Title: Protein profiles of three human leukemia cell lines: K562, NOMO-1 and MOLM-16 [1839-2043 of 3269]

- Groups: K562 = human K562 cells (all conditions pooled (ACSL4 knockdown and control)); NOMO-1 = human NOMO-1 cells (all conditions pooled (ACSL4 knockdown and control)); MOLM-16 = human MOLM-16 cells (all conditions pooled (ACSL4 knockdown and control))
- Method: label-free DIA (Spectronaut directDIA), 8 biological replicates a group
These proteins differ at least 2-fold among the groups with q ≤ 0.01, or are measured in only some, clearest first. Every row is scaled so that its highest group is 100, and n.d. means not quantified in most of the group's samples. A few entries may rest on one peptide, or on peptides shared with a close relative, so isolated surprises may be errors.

- PEX16 – Peroxisomal membrane protein PEX16 [Q9Y5Y5] [K562 = 39, NOMO-1 = 100, MOLM-16 = 76]
- NME6 – Nucleoside diphosphate kinase 6 [O75414] [K562 = 96, NOMO-1 = 100, MOLM-16 = 40]
- PYCR3 – Pyrroline-5-carboxylate reductase 3 [Q53H96] [K562 = 100, NOMO-1 = 53, MOLM-16 = 41]
- ACP2 – Lysosomal acid phosphatase [P11117] [K562 = 59, NOMO-1 = 45, MOLM-16 = 100]
- SLC36A4 – Neutral amino acid uniporter 4 [Q6YBV0] [K562 = n.d., NOMO-1 = 100, MOLM-16 = 17]
- TMLHE – Trimethyllysine dioxygenase, mitochondrial [Q9NVH6] [K562 = 100, NOMO-1 = 37, MOLM-16 = 51]
- MTPAP – Poly(A) RNA polymerase, mitochondrial [Q9NVV4] [K562 = 98, NOMO-1 = 46, MOLM-16 = 100]
- MYADM – Myeloid-associated differentiation marker [Q96S97] [K562 = 27, NOMO-1 = 90, MOLM-16 = 100]
- CA13 – Carbonic anhydrase 13 [Q8N1Q1] [K562 = 100, NOMO-1 = n.d., MOLM-16 = 27]
- CTIF – CBP80/20-dependent translation initiation factor [O43310] [K562 = 100, NOMO-1 = 88, MOLM-16 = 31]
- DUSP3 – Dual specificity protein phosphatase 3 [P51452] [K562 = 43, NOMO-1 = 100, MOLM-16 = 54]
- AGMAT – Guanidino acid hydrolase, mitochondrial [Q9BSE5] [K562 = n.d., NOMO-1 = 27, MOLM-16 = 100]
- MYO18B – Unconventional myosin-XVIIIb [Q8IUG5] [K562 = 100, NOMO-1 = n.d., MOLM-16 = 23]
- KLHL22 – Kelch-like protein 22 [Q53GT1] [K562 = 100, NOMO-1 = 23, MOLM-16 = 29]
- PLK1 – Serine/threonine-protein kinase PLK1 [P53350] [K562 = 86, NOMO-1 = 49, MOLM-16 = 100]
- SLC25A32 – Solute carrier family 25 member 32 [Q9H2D1] [K562 = 53, NOMO-1 = 100, MOLM-16 = 42]
- TFRC – Transferrin receptor protein 1 [P02786] [K562 = 51, NOMO-1 = 48, MOLM-16 = 100]
- SZRD1 – SUZ RNA-binding domain-containing [Q7Z422] [K562 = 64, NOMO-1 = 40, MOLM-16 = 100]
- DNM3 – Dynamin-3 [Q9UQ16] [K562 = 37, NOMO-1 = 15, MOLM-16 = 100]
- EIF1AD – Probable RNA-binding protein EIF1AD [Q8N9N8] [K562 = 100, NOMO-1 = 45, MOLM-16 = 63]
- ATF6B – Cyclic AMP-dependent transcription factor ATF-6 beta [Q99941] [K562 = 81, NOMO-1 = 100, MOLM-16 = 29]
- TFPT – TCF3 fusion partner [P0C1Z6] [K562 = 31, NOMO-1 = 54, MOLM-16 = 100]
- TANGO2 – Transport and Golgi organization protein 2 homolog [Q6ICL3] [K562 = 100, NOMO-1 = n.d., MOLM-16 = 18]
- PPP2R3B – Serine/threonine-protein phosphatase 2A regulatory subunit B'' subunit beta [Q9Y5P8] [K562 = 46, NOMO-1 = 100, MOLM-16 = 29]
- PDE4DIP – Myomegalin [Q5VU43] [K562 = 34, NOMO-1 = 43, MOLM-16 = 100]
- NDUFB10 – NADH dehydrogenase [ubiquinone] 1 beta subcomplex subunit 10 [O96000] [K562 = 49, NOMO-1 = 100, MOLM-16 = 36]
- AMFR – E3 ubiquitin-protein ligase AMFR [Q9UKV5] [K562 = 87, NOMO-1 = 46, MOLM-16 = 100]
- LENG8 – Leukocyte receptor cluster member 8 [Q96PV6] [K562 = 100, NOMO-1 = 47, MOLM-16 = 79]
- ANKRD13A – Ankyrin repeat domain-containing protein 13A [Q8IZ07] [K562 = 39, NOMO-1 = 64, MOLM-16 = 100]
- ACSS2 – Acetyl-coenzyme A synthetase, cytoplasmic [Q9NR19] [K562 = 100, NOMO-1 = 45, MOLM-16 = 40]
- WDR37 – WD repeat-containing protein 37 [Q9Y2I8] [K562 = 69, NOMO-1 = 42, MOLM-16 = 100]
- PSPH – Phosphoserine phosphatase [P78330] [K562 = 83, NOMO-1 = 43, MOLM-16 = 100]
- VAPA – Vesicle-associated membrane protein-associated protein A [Q9P0L0] [K562 = 73, NOMO-1 = 100, MOLM-16 = 40]
- ZNF224 – Zinc finger protein 224 [Q9NZL3] [K562 = 36, NOMO-1 = 43, MOLM-16 = 100]
- ZNF431 – Zinc finger protein 431 [Q8TF32] [K562 = n.d., NOMO-1 = 23, MOLM-16 = 100]
- PRKAB1 – 5'-AMP-activated protein kinase subunit beta-1 [Q9Y478] [K562 = 85, NOMO-1 = 38, MOLM-16 = 100]
- AKAP17A – A-kinase anchor protein 17A [Q02040] [K562 = 100, NOMO-1 = 49, MOLM-16 = 100]
- PRPS1 – Ribose-phosphate pyrophosphokinase 1 [P60891] [K562 = 100, NOMO-1 = 33, MOLM-16 = 52]
- DNAJC19 – Mitochondrial import inner membrane translocase subunit TIM14 [Q96DA6] [K562 = 62, NOMO-1 = 100, MOLM-16 = 42]
- COMMD1 – COMM domain-containing protein 1 [Q8N668] [K562 = 38, NOMO-1 = 100, MOLM-16 = 81]
- ESYT2 – Extended synaptotagmin-2 [A0FGR8] [K562 = 50, NOMO-1 = 100, MOLM-16 = 58]
- DPH7 – Diphthine methyltransferase [Q9BTV6] [K562 = 59, NOMO-1 = 100, MOLM-16 = 35]
- HSPA4L – Heat shock 70 kDa protein 4L [O95757] [K562 = 68, NOMO-1 = 100, MOLM-16 = 49]
- ARPC5 – Actin-related protein 2/3 complex subunit 5 [O15511] [K562 = 32, NOMO-1 = 100, MOLM-16 = 86]
- SLC26A2 – Sulfate transporter [P50443] [K562 = 28, NOMO-1 = 100, MOLM-16 = 32]
- SELENOF – Selenoprotein F [O60613] [K562 = 37, NOMO-1 = 100, MOLM-16 = 75]
- TOP2A – DNA topoisomerase 2-alpha [P11388] [K562 = 100, NOMO-1 = 81, MOLM-16 = 49]
- AGL – Glycogen debranching enzyme [P35573] [K562 = 47, NOMO-1 = 100, MOLM-16 = 83]
- CTDSP1 – Carboxy-terminal domain RNA polymerase II polypeptide A small phosphatase 1 [Q9GZU7] [K562 = 34, NOMO-1 = 65, MOLM-16 = 100]
- MEX3B – RNA-binding protein MEX3B [Q6ZN04] [K562 = 100, NOMO-1 = 29, MOLM-16 = 32]
- HSPA9 – Stress-70 protein, mitochondrial [P38646] [K562 = 80, NOMO-1 = 100, MOLM-16 = 47]
- MVB12A – Multivesicular body subunit 12A [Q96EY5] [K562 = 79, NOMO-1 = 35, MOLM-16 = 100]
- MEN1 – Menin [O00255] [K562 = 63, NOMO-1 = 46, MOLM-16 = 100]
- PKN3 – Serine/threonine-protein kinase N3 [Q6P5Z2] [K562 = 82, NOMO-1 = 40, MOLM-16 = 100]
- ARHGAP35 – Rho GTPase-activating protein 35 [Q9NRY4] [K562 = 78, NOMO-1 = 49, MOLM-16 = 100]
- NHEJ1 – Non-homologous end-joining factor 1 [Q9H9Q4] [K562 = 100, NOMO-1 = 35, MOLM-16 = 71]
- MIDEAS – Mitotic deacetylase-associated SANT domain protein [Q6PJG2] [K562 = 44, NOMO-1 = 79, MOLM-16 = 100]
- ANXA11 – Annexin A11 [P50995] [K562 = 100, NOMO-1 = 91, MOLM-16 = 32]
- MINDY4 – Probable ubiquitin carboxyl-terminal hydrolase MINDY-4 [Q4G0A6] [K562 = 36, NOMO-1 = n.d., MOLM-16 = 100]
- STAG2 – Cohesin subunit SA-2 [Q8N3U4] [K562 = 100, NOMO-1 = 94, MOLM-16 = 37]
- NEU1 – Sialidase-1 [Q99519] [K562 = 42, NOMO-1 = 87, MOLM-16 = 100]
- C1orf122 – Uncharacterized protein C1orf122 [Q6ZSJ8] [K562 = 100, NOMO-1 = 69, MOLM-16 = 44]
- ITM2B – Integral membrane protein 2B [Q9Y287] [K562 = 32, NOMO-1 = 100, MOLM-16 = 43]
- PUSL1 – tRNA pseudouridine synthase-like 1 [Q8N0Z8] [K562 = 100, NOMO-1 = 34, MOLM-16 = 63]
- GCFC2 – Intron Large complex component GCFC2 [P16383] [K562 = 71, NOMO-1 = 43, MOLM-16 = 100]
- TM7SF3 – Transmembrane 7 superfamily member 3 [Q9NS93] [K562 = 19, NOMO-1 = 68, MOLM-16 = 100]
- GSE1 – Genetic suppressor element 1 [Q14687] [K562 = 100, NOMO-1 = 50, MOLM-16 = 81]
- CEP83 – Centrosomal protein of 83 kDa [Q9Y592] [K562 = 81, NOMO-1 = 25, MOLM-16 = 100]
- ITPR3 – Inositol 1,4,5-trisphosphate-gated calcium channel ITPR3 [Q14573] [K562 = 100, NOMO-1 = 32, MOLM-16 = 35]
- CTSS – Cathepsin S [P25774] [K562 = 39, NOMO-1 = 75, MOLM-16 = 100]
- COX20 – Cytochrome c oxidase assembly protein COX20, mitochondrial [Q5RI15] [K562 = 99, NOMO-1 = 44, MOLM-16 = 100]
- TRANK1 – TPR and ankyrin repeat-containing protein 1 [O15050] [K562 = 100, NOMO-1 = 15, MOLM-16 = 35]
- DMXL1 – DmX-like protein 1 [Q9Y485] [K562 = 100, NOMO-1 = 48, MOLM-16 = 39]
- KIAA2013 – Uncharacterized protein KIAA2013 [Q8IYS2] [K562 = 53, NOMO-1 = 46, MOLM-16 = 100]
- TUBGCP3 – Gamma-tubulin complex component 3 [Q96CW5] [K562 = 46, NOMO-1 = 100, MOLM-16 = 81]
- CABIN1 – Calcineurin-binding protein cabin-1 [Q9Y6J0] [K562 = 100, NOMO-1 = 44, MOLM-16 = 49]
- TFDP1 – Transcription factor Dp-1 [Q14186] [K562 = 45, NOMO-1 = 100, MOLM-16 = 41]
- ZNF691 – Zinc finger protein 691 [Q5VV52] [K562 = 100, NOMO-1 = 19, MOLM-16 = 65]
- HELB – DNA helicase B [Q8NG08] [K562 = 42, NOMO-1 = 100, MOLM-16 = 50]
- CCDC25 – Coiled-coil domain-containing protein 25 [Q86WR0] [K562 = 49, NOMO-1 = 41, MOLM-16 = 100]
- ZCCHC8 – Zinc finger CCHC domain-containing protein 8 [Q6NZY4] [K562 = 100, NOMO-1 = 78, MOLM-16 = 47]
- NISCH – Nischarin [Q9Y2I1] [K562 = 84, NOMO-1 = 100, MOLM-16 = 45]
- ESD – S-formylglutathione hydrolase [P10768] [K562 = 46, NOMO-1 = 100, MOLM-16 = 54]
- IDH3A – Isocitrate dehydrogenase [NAD] subunit alpha, mitochondrial [P50213] [K562 = 100, NOMO-1 = 45, MOLM-16 = 53]
- RPUSD2 – Pseudouridylate synthase RPUSD2 [Q8IZ73] [K562 = 100, NOMO-1 = 50, MOLM-16 = 83]
- ARHGEF12 – Rho guanine nucleotide exchange factor 12 [Q9NZN5] [K562 = 88, NOMO-1 = 23, MOLM-16 = 100]
- UTP25 – U3 small nucleolar RNA-associated protein 25 homolog [Q68CQ4] [K562 = 100, NOMO-1 = 47, MOLM-16 = 57]
- RAB3A – Ras-related protein Rab-3A [P20336] [K562 = 36, NOMO-1 = 67, MOLM-16 = 100]
- FUCA1 – Tissue alpha-L-fucosidase [P04066] [K562 = 42, NOMO-1 = 100, MOLM-16 = 53]
- MILR1 – Allergin-1 [Q7Z6M3] [K562 = 21, NOMO-1 = 100, MOLM-16 = n.d.]
- ALDH1A2 – Retinal dehydrogenase 2 [O94788] [K562 = 100, NOMO-1 = 34, MOLM-16 = 86]
- ZNF562 – Zinc finger protein 562 [Q6V9R5] [K562 = 12, NOMO-1 = 18, MOLM-16 = 100]
- STOML2 – Stomatin-like protein 2, mitochondrial [Q9UJZ1] [K562 = 47, NOMO-1 = 92, MOLM-16 = 100]
- SLC12A2 – Solute carrier family 12 member 2 [P55011] [K562 = 100, NOMO-1 = 86, MOLM-16 = 41]
- HIBCH – 3-hydroxyisobutyryl-CoA hydrolase, mitochondrial [Q6NVY1] [K562 = 100, NOMO-1 = 51, MOLM-16 = 49]
- PHKA1 – Phosphorylase b kinase regulatory subunit alpha, skeletal muscle isoform [P46020] [K562 = 98, NOMO-1 = 32, MOLM-16 = 100]
- GTF2H4 – General transcription factor IIH subunit 4 [Q92759] [K562 = 100, NOMO-1 = 44, MOLM-16 = 98]
- JMJD6 – Bifunctional arginine demethylase and lysyl-hydroxylase JMJD6 [Q6NYC1] [K562 = 100, NOMO-1 = 75, MOLM-16 = 45]
- DUSP22 – Dual specificity protein phosphatase 22 [Q9NRW4] [K562 = 23, NOMO-1 = 45, MOLM-16 = 100]
- OGA – Protein O-GlcNAcase [O60502] [K562 = 64, NOMO-1 = 43, MOLM-16 = 100]
- CNN3 – Calponin-3 [Q15417] [K562 = 14, NOMO-1 = 100, MOLM-16 = n.d.]
- ABHD5 – 1-acylglycerol-3-phosphate O-acyltransferase ABHD5 [Q8WTS1] [K562 = 100, NOMO-1 = 34, MOLM-16 = 43]
- REPIN1 – DNA-binding protein REPIN1 [Q9BWE0] [K562 = 100, NOMO-1 = 43, MOLM-16 = 51]
- RETREG2 – Reticulophagy regulator 2 [Q8NC44] [K562 = 38, NOMO-1 = 36, MOLM-16 = 100]
- PEX14 – Peroxisomal membrane protein PEX14 [O75381] [K562 = 83, NOMO-1 = 40, MOLM-16 = 100]
- GLUD2 – Glutamate dehydrogenase 2, mitochondrial [P49448] [K562 = 100, NOMO-1 = 11, MOLM-16 = n.d.]
- LPCAT1 – Lysophosphatidylcholine acyltransferase 1 [Q8NF37] [K562 = 48, NOMO-1 = 100, MOLM-16 = 55]
- PROS1 – Vitamin K-dependent protein S [P07225] [K562 = 98, NOMO-1 = 29, MOLM-16 = 100]
- NCK1 – SH2/SH3 adapter protein NCK1 [P16333] [K562 = 48, NOMO-1 = 100, MOLM-16 = 87]
- MAN2B2 – Epididymis-specific alpha-mannosidase [Q9Y2E5] [K562 = 26, NOMO-1 = 100, MOLM-16 = n.d.]
- NHLRC3 – NHL repeat-containing protein 3 [Q5JS37] [K562 = 25, NOMO-1 = 100, MOLM-16 = 37]
- ITGAL – Integrin alpha-L [P20701] [K562 = 30, NOMO-1 = 100, MOLM-16 = 14]
- DLGAP5 – Disks large-associated protein 5 [Q15398] [K562 = 100, NOMO-1 = 48, MOLM-16 = 54]
- CWC27 – Spliceosome-associated protein CWC27 homolog [Q6UX04] [K562 = 73, NOMO-1 = 100, MOLM-16 = 47]
- EHD2 – EH domain-containing protein 2 [Q9NZN4] [K562 = 100, NOMO-1 = 45, MOLM-16 = 35]
- GRK6 – G protein-coupled receptor kinase 6 [P43250] [K562 = 48, NOMO-1 = 100, MOLM-16 = 66]
- USP10 – Ubiquitin carboxyl-terminal hydrolase 10 [Q14694] [K562 = 100, NOMO-1 = 72, MOLM-16 = 50]
- USP14 – Ubiquitin carboxyl-terminal hydrolase 14 [P54578] [K562 = 100, NOMO-1 = 85, MOLM-16 = 50]
- ADCY7 – Adenylate cyclase type 7 [P51828] [K562 = 22, NOMO-1 = 100, MOLM-16 = 28]
- EIF4H – Eukaryotic translation initiation factor 4H [Q15056] [K562 = 46, NOMO-1 = 100, MOLM-16 = 39]
- RBM12B – RNA-binding protein 12B [Q8IXT5] [K562 = 100, NOMO-1 = 49, MOLM-16 = 63]
- EDEM3 – ER degradation-enhancing alpha-mannosidase-like protein 3 [Q9BZQ6] [K562 = 48, NOMO-1 = 100, MOLM-16 = 87]
- MLLT11 – Protein AF1q [Q13015] [K562 = 100, NOMO-1 = n.d., MOLM-16 = 18]
- MDC1 – Mediator of DNA damage checkpoint protein 1 [Q14676] [K562 = 100, NOMO-1 = 77, MOLM-16 = 50]
- SURF2 – Surfeit locus protein 2 [Q15527] [K562 = 100, NOMO-1 = 39, MOLM-16 = 51]
- SIDT2 – SID1 transmembrane family member 2 [Q8NBJ9] [K562 = 39, NOMO-1 = 100, MOLM-16 = 61]
- THUMPD1 – THUMP domain-containing protein 1 [Q9NXG2] [K562 = 100, NOMO-1 = 47, MOLM-16 = 83]
- GATB – Glutamyl-tRNA(Gln) amidotransferase subunit B, mitochondrial [O75879] [K562 = 58, NOMO-1 = 100, MOLM-16 = 47]
- EIF2D – Eukaryotic translation initiation factor 2D [P41214] [K562 = 100, NOMO-1 = 53, MOLM-16 = 50]
- DIAPH3 – Protein diaphanous homolog 3 [Q9NSV4] [K562 = 100, NOMO-1 = 99, MOLM-16 = 48]
- RIPOR1 – Rho family-interacting cell polarization regulator 1 [Q6ZS17] [K562 = 42, NOMO-1 = 67, MOLM-16 = 100]
- INPP5A – Inositol polyphosphate-5-phosphatase A [Q14642] [K562 = 34, NOMO-1 = 100, MOLM-16 = 42]
- DAPP1 – Dual adapter for phosphotyrosine and 3-phosphotyrosine and 3-phosphoinositide [Q9UN19] [K562 = 30, NOMO-1 = 100, MOLM-16 = n.d.]
- PRAM1 – PML-RARA-regulated adapter molecule 1 [Q96QH2] [K562 = n.d., NOMO-1 = 100, MOLM-16 = 25]
- CDK11B – Cyclin-dependent kinase 11B [P21127] [K562 = 79, NOMO-1 = 48, MOLM-16 = 100]
- RAB2B – Ras-related protein Rab-2B [Q8WUD1] [K562 = 40, NOMO-1 = 50, MOLM-16 = 100]
- TWF1 – Twinfilin-1 [Q12792] [K562 = 100, NOMO-1 = 48, MOLM-16 = 59]
- TXNIP – Thioredoxin-interacting protein [Q9H3M7] [K562 = 63, NOMO-1 = 46, MOLM-16 = 100]
- ALKBH4 – Alpha-ketoglutarate-dependent dioxygenase alkB homolog 4 [Q9NXW9] [K562 = 100, NOMO-1 = 29, MOLM-16 = 80]
- CNST – Consortin [Q6PJW8] [K562 = 100, NOMO-1 = 33, MOLM-16 = 25]
- TOE1 – Target of EGR1 protein 1 [Q96GM8] [K562 = 100, NOMO-1 = 47, MOLM-16 = 68]
- FLI1 – Friend leukemia integration 1 transcription factor [Q01543] [K562 = 21, NOMO-1 = 65, MOLM-16 = 100]
- EXO1 – Exonuclease 1 [Q9UQ84] [K562 = 100, NOMO-1 = 48, MOLM-16 = 37]
- HAUS2 – HAUS augmin-like complex subunit 2 [Q9NVX0] [K562 = 72, NOMO-1 = 35, MOLM-16 = 100]
- DECR2 – Peroxisomal 2,4-dienoyl-CoA reductase [(3E)-enoyl-CoA-producing] [Q9NUI1] [K562 = 53, NOMO-1 = 100, MOLM-16 = 37]
- GTF2H1 – General transcription factor IIH subunit 1 [P32780] [K562 = 92, NOMO-1 = 45, MOLM-16 = 100]
- GCLC – Glutamate--cysteine ligase catalytic subunit [P48506] [K562 = 44, NOMO-1 = 48, MOLM-16 = 100]
- ZC3H11A – Zinc finger CCCH domain-containing protein 11A [O75152] [K562 = 100, NOMO-1 = 49, MOLM-16 = 50]
- SLC35A2 – UDP-galactose translocator [P78381] [K562 = 36, NOMO-1 = 100, MOLM-16 = 98]
- QSOX2 – Sulfhydryl oxidase 2 [Q6ZRP7] [K562 = 45, NOMO-1 = 100, MOLM-16 = 66]
- GTPBP3 – 5-taurinomethyluridine-[tRNA] synthase subunit GTPB3, mitochondrial [Q969Y2] [K562 = 100, NOMO-1 = 43, MOLM-16 = 62]
- MGAT5 – Alpha-1,6-mannosylglycoprotein 6-beta-N-acetylglucosaminyltransferase A [Q09328] [K562 = 75, NOMO-1 = 100, MOLM-16 = 34]
- HMGB3 – High mobility group protein B3 [O15347] [K562 = 37, NOMO-1 = 100, MOLM-16 = 60]
- COLGALT1 – Procollagen galactosyltransferase 1 [Q8NBJ5] [K562 = 49, NOMO-1 = 100, MOLM-16 = 94]
- ARMCX3 – Armadillo repeat-containing X-linked protein 3 [Q9UH62] [K562 = 100, NOMO-1 = 48, MOLM-16 = 80]
- BDH2 – Dehydrogenase/reductase SDR family member 6 [Q9BUT1] [K562 = 42, NOMO-1 = 100, MOLM-16 = 56]
- RAP1GDS1 – Rap1 GTPase-GDP dissociation stimulator 1 [P52306] [K562 = 49, NOMO-1 = 100, MOLM-16 = 40]
- H1-3 – Histone H1.3 [P16402] [K562 = 100, NOMO-1 = 72, MOLM-16 = 27]
- IQCB1 – IQ calmodulin-binding motif-containing protein 1 [Q15051] [K562 = 42, NOMO-1 = 61, MOLM-16 = 100]
- PDCD2L – Programmed cell death protein 2-like [Q9BRP1] [K562 = 77, NOMO-1 = 38, MOLM-16 = 100]
- CNPY2 – Protein canopy homolog 2 [Q9Y2B0] [K562 = 48, NOMO-1 = 34, MOLM-16 = 100]
- PMS2P11 – Putative postmeiotic segregation increased 2-like protein 11 [Q13670] [K562 = 41, NOMO-1 = 100, MOLM-16 = 29]
- DNAJB12 – DnaJ homolog subfamily B member 12 [Q9NXW2] [K562 = 47, NOMO-1 = 100, MOLM-16 = 43]
- LYST – Lysosomal-trafficking regulator [Q99698] [K562 = n.d., NOMO-1 = 100, MOLM-16 = 10]
- UACA – Uveal autoantigen with coiled-coil domains and ankyrin repeats [Q9BZF9] [K562 = 16, NOMO-1 = n.d., MOLM-16 = 100]
- ZDHHC2 – Palmitoyltransferase ZDHHC2 [Q9UIJ5] [K562 = 23, NOMO-1 = 30, MOLM-16 = 100]
- STRN4 – Striatin-4 [Q9NRL3] [K562 = 51, NOMO-1 = 43, MOLM-16 = 100]
- TMEM33 – Transmembrane protein 33 [P57088] [K562 = 57, NOMO-1 = 100, MOLM-16 = 43]
- CLCN3 – H(+)/Cl(-) exchange transporter 3 [P51790] [K562 = 100, NOMO-1 = 47, MOLM-16 = 26]
- TAL1 – T-cell acute lymphocytic leukemia protein 1 [P17542] [K562 = 41, NOMO-1 = n.d., MOLM-16 = 100]
- ATG3 – Ubiquitin-like-conjugating enzyme ATG3 [Q9NT62] [K562 = 45, NOMO-1 = 100, MOLM-16 = 50]
- OCIAD1 – OCIA domain-containing protein 1 [Q9NX40] [K562 = 56, NOMO-1 = 100, MOLM-16 = 40]
- VAMP3 – Vesicle-associated membrane protein 3 [Q15836] [K562 = 67, NOMO-1 = 39, MOLM-16 = 100]
- MCTS1 – Malignant T-cell-amplified sequence 1 [Q9ULC4] [K562 = 100, NOMO-1 = 44, MOLM-16 = 54]
- GCAT – 2-amino-3-ketobutyrate coenzyme A ligase, mitochondrial [O75600] [K562 = 100, NOMO-1 = 72, MOLM-16 = 41]
- ATG9A – Autophagy-related protein 9A [Q7Z3C6] [K562 = 100, NOMO-1 = 38, MOLM-16 = 85]
- ATM – Serine-protein kinase ATM [Q13315] [K562 = 47, NOMO-1 = 100, MOLM-16 = 75]
- EPB41L1 – Band 4.1-like protein 1 [Q9H4G0] [K562 = 100, NOMO-1 = 24, MOLM-16 = n.d.]
- ANKRD44 – Serine/threonine-protein phosphatase 6 regulatory ankyrin repeat subunit B [Q8N8A2] [K562 = 48, NOMO-1 = 100, MOLM-16 = 31]
- SLC2A9 – Solute carrier family 2, facilitated glucose transporter member 9 [Q9NRM0] [K562 = n.d., NOMO-1 = 100, MOLM-16 = 16]
- MAN1B1 – Endoplasmic reticulum mannosyl-oligosaccharide 1,2-alpha-mannosidase [Q9UKM7] [K562 = 45, NOMO-1 = 100, MOLM-16 = 65]
- UXT – Protein UXT [Q9UBK9] [K562 = 52, NOMO-1 = 43, MOLM-16 = 100]
- ATP23 – Mitochondrial inner membrane protease ATP23 homolog [Q9Y6H3] [K562 = 83, NOMO-1 = 100, MOLM-16 = 21]
- PRDX3 – Thioredoxin-dependent peroxide reductase, mitochondrial [P30048] [K562 = 40, NOMO-1 = 100, MOLM-16 = 60]
- FRG1 – Protein FRG1 [Q14331] [K562 = 72, NOMO-1 = 100, MOLM-16 = 45]
- LZIC – Protein LZIC [Q8WZA0] [K562 = 79, NOMO-1 = 39, MOLM-16 = 100]
- SRA1 – Steroid receptor RNA activator 1 [Q9HD15] [K562 = 87, NOMO-1 = 100, MOLM-16 = 40]
- RRP15 – RRP15-like protein [Q9Y3B9] [K562 = 100, NOMO-1 = 42, MOLM-16 = 62]
- NHERF1 – Na(+)/H(+) exchange regulatory cofactor NHE-RF1 [O14745] [K562 = 45, NOMO-1 = 100, MOLM-16 = 67]
- ACACA – Acetyl-CoA carboxylase 1 [Q13085] [K562 = 100, NOMO-1 = 77, MOLM-16 = 49]
- PPP3CB – Serine/threonine-protein phosphatase 2B catalytic subunit beta isoform [P16298] [K562 = 48, NOMO-1 = 100, MOLM-16 = 73]
- CANX – Calnexin [P27824] [K562 = 74, NOMO-1 = 100, MOLM-16 = 40]
- GLA – Alpha-galactosidase A [P06280] [K562 = 41, NOMO-1 = 100, MOLM-16 = 63]
- ARPC1B – Actin-related protein 2/3 complex subunit 1B [O15143] [K562 = 39, NOMO-1 = 100, MOLM-16 = 77]
- RAB18 – Ras-related protein Rab-18 [Q9NP72] [K562 = 43, NOMO-1 = 41, MOLM-16 = 100]
- MAPK9 – Mitogen-activated protein kinase 9 [P45984] [K562 = 100, NOMO-1 = 80, MOLM-16 = 27]
- CSRP1 – Cysteine and glycine-rich protein 1 [P21291] [K562 = 12, NOMO-1 = 66, MOLM-16 = 100]
- IMMP2L – Mitochondrial inner membrane protease subunit 2 [Q96T52] [K562 = 100, NOMO-1 = 36, MOLM-16 = 38]
- NUF2 – Kinetochore protein Nuf2 [Q9BZD4] [K562 = 100, NOMO-1 = 60, MOLM-16 = 49]
- BRD3 – Bromodomain-containing protein 3 [Q15059] [K562 = 48, NOMO-1 = 100, MOLM-16 = 87]
- LETMD1 – LETM1 domain-containing protein 1 [Q6P1Q0] [K562 = 66, NOMO-1 = 44, MOLM-16 = 100]
- CHI3L1 – Chitinase-3-like protein 1 [P36222] [K562 = 11, NOMO-1 = 100, MOLM-16 = 16]
- TOP1MT – DNA topoisomerase I, mitochondrial [Q969P6] [K562 = 63, NOMO-1 = 100, MOLM-16 = 25]
- COX18 – Cytochrome c oxidase assembly protein COX18, mitochondrial [Q8N8Q8] [K562 = 42, NOMO-1 = 100, MOLM-16 = 27]
- HDGFL2 – Hepatoma-derived growth factor-related protein 2 [Q7Z4V5] [K562 = 50, NOMO-1 = 51, MOLM-16 = 100]